# Protein levels in human umbilical vein endothelial cells after low-dose long-term or high-dose short-term glyoxal exposure

Primary human umbilical vein endothelial cells were exposed to glyoxal, a reactive dicarbonyl that modifies lysines to form carboxymethyllysine, an abundant advanced glycation end product that builds up with aging. Cells received 1, 10 or 100 µM glyoxal for 14 days, or 1 mM for 48 hours, and were compared with untreated cells. Whole-cell protein levels were measured by label-free data-independent acquisition mass spectrometry.

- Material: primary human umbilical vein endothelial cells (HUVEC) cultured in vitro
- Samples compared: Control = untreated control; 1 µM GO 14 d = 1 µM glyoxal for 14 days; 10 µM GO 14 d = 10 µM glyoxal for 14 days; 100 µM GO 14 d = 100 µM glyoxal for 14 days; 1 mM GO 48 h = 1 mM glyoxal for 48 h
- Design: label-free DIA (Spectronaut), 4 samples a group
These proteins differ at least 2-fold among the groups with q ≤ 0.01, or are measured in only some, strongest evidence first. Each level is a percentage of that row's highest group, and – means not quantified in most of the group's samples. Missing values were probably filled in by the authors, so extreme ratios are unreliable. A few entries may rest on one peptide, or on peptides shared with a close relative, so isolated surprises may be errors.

{"gene": "HMOX1", "protein id": "P09601", "Control": 6, "1 µM GO 14 d": 5, "10 µM GO 14 d": 5, "100 µM GO 14 d": 11, "1 mM GO 48 h": 100}
{"gene": "HSPG2", "protein id": "P98160", "Control": 100, "1 µM GO 14 d": 96, "10 µM GO 14 d": 99, "100 µM GO 14 d": 87, "1 mM GO 48 h": 29}
{"gene": "SARS1", "protein id": "P49591", "Control": 45, "1 µM GO 14 d": 45, "10 µM GO 14 d": 46, "100 µM GO 14 d": 48, "1 mM GO 48 h": 100}
{"gene": "SLC3A2", "protein id": "P08195", "Control": 37, "1 µM GO 14 d": 36, "10 µM GO 14 d": 37, "100 µM GO 14 d": 36, "1 mM GO 48 h": 100}
{"gene": "COL4A1", "protein id": "P02462", "Control": 77, "1 µM GO 14 d": 82, "10 µM GO 14 d": 82, "100 µM GO 14 d": 100, "1 mM GO 48 h": 14}
{"gene": "NDRG1", "protein id": "Q92597", "Control": 40, "1 µM GO 14 d": 41, "10 µM GO 14 d": 39, "100 µM GO 14 d": 44, "1 mM GO 48 h": 100}
{"gene": "PSAT1", "protein id": "Q9Y617", "Control": 40, "1 µM GO 14 d": 36, "10 µM GO 14 d": 44, "100 µM GO 14 d": 43, "1 mM GO 48 h": 100}
{"gene": "SPARC", "protein id": "P09486", "Control": 100, "1 µM GO 14 d": 100, "10 µM GO 14 d": 93, "100 µM GO 14 d": 94, "1 mM GO 48 h": 36}
{"gene": "TPM1", "protein id": "P09493", "Control": 92, "1 µM GO 14 d": 100, "10 µM GO 14 d": 95, "100 µM GO 14 d": 78, "1 mM GO 48 h": 32}
{"gene": "NUP133", "protein id": "Q8WUM0", "Control": 40, "1 µM GO 14 d": 44, "10 µM GO 14 d": 41, "100 µM GO 14 d": 42, "1 mM GO 48 h": 100}
{"gene": "THBS1", "protein id": "P07996", "Control": 100, "1 µM GO 14 d": 98, "10 µM GO 14 d": 96, "100 µM GO 14 d": 93, "1 mM GO 48 h": 35}
{"gene": "UHRF1", "protein id": "Q96T88", "Control": 66, "1 µM GO 14 d": 80, "10 µM GO 14 d": 100, "100 µM GO 14 d": 85, "1 mM GO 48 h": 27}
{"gene": "BGN", "protein id": "P21810", "Control": 100, "1 µM GO 14 d": 97, "10 µM GO 14 d": 92, "100 µM GO 14 d": 89, "1 mM GO 48 h": 36}
{"gene": "KPNA2", "protein id": "P52292", "Control": 78, "1 µM GO 14 d": 82, "10 µM GO 14 d": 88, "100 µM GO 14 d": 100, "1 mM GO 48 h": 34}
{"gene": "CLU", "protein id": "P10909", "Control": 100, "1 µM GO 14 d": 99, "10 µM GO 14 d": 91, "100 µM GO 14 d": 93, "1 mM GO 48 h": 43}
{"gene": "EMCN", "protein id": "Q9ULC0", "Control": 92, "1 µM GO 14 d": 100, "10 µM GO 14 d": 99, "100 µM GO 14 d": 75, "1 mM GO 48 h": 32}
{"gene": "MRC2", "protein id": "Q9UBG0", "Control": 94, "1 µM GO 14 d": 100, "10 µM GO 14 d": 94, "100 µM GO 14 d": 78, "1 mM GO 48 h": 46}
{"gene": "PHGDH", "protein id": "O43175", "Control": 49, "1 µM GO 14 d": 49, "10 µM GO 14 d": 49, "100 µM GO 14 d": 61, "1 mM GO 48 h": 100}
{"gene": "HHIP", "protein id": "Q96QV1", "Control": 90, "1 µM GO 14 d": 82, "10 µM GO 14 d": 100, "100 µM GO 14 d": 87, "1 mM GO 48 h": 47}
{"gene": "TYMS", "protein id": "P04818", "Control": 77, "1 µM GO 14 d": 77, "10 µM GO 14 d": 90, "100 µM GO 14 d": 100, "1 mM GO 48 h": 30}
{"gene": "COL18A1", "protein id": "P39060", "Control": 100, "1 µM GO 14 d": 98, "10 µM GO 14 d": 93, "100 µM GO 14 d": 89, "1 mM GO 48 h": 37}
{"gene": "PRIM2", "protein id": "P49643", "Control": 97, "1 µM GO 14 d": 89, "10 µM GO 14 d": 100, "100 µM GO 14 d": 92, "1 mM GO 48 h": 45}
{"gene": "GALNT1", "protein id": "Q10472", "Control": 97, "1 µM GO 14 d": 100, "10 µM GO 14 d": 100, "100 µM GO 14 d": 98, "1 mM GO 48 h": 44}
{"gene": "ACSS2", "protein id": "Q9NR19", "Control": 56, "1 µM GO 14 d": 100, "10 µM GO 14 d": 36, "100 µM GO 14 d": 37, "1 mM GO 48 h": 39}
{"gene": "CDK1", "protein id": "P06493", "Control": 70, "1 µM GO 14 d": 78, "10 µM GO 14 d": 85, "100 µM GO 14 d": 100, "1 mM GO 48 h": 37}
{"gene": "RNF149", "protein id": "Q8NC42", "Control": 47, "1 µM GO 14 d": 56, "10 µM GO 14 d": 51, "100 µM GO 14 d": 60, "1 mM GO 48 h": 100}
{"gene": "SLC30A9", "protein id": "Q6PML9", "Control": 52, "1 µM GO 14 d": 46, "10 µM GO 14 d": 56, "100 µM GO 14 d": 55, "1 mM GO 48 h": 100}
{"gene": "Q6ZSR9", "protein id": "Q6ZSR9", "Control": 49, "1 µM GO 14 d": 50, "10 µM GO 14 d": 43, "100 µM GO 14 d": 72, "1 mM GO 48 h": 100}
{"gene": "CCN2", "protein id": "P29279", "Control": 90, "1 µM GO 14 d": 100, "10 µM GO 14 d": 82, "100 µM GO 14 d": 100, "1 mM GO 48 h": 47}

Most proteins barely move at any dose; the clearest changes are at 1 mM, where heme oxygenase 1 (HMOX1) rises sharply alongside serine synthesis enzymes (PHGDH, PSAT1), seryl-tRNA ligase and the amino acid transporter subunit SLC3A2, a pattern typical of oxidative and amino acid stress responses. At the same dose, basement membrane and matrix proteins (HSPG2, COL4A1, SPARC, THBS1, BGN) and proliferation proteins (CDK1, TYMS, UHRF1) are lower, consistent with reduced cell-cycle activity. The 1 mM group also differs from the others in exposure time, 48 hours against 14 days.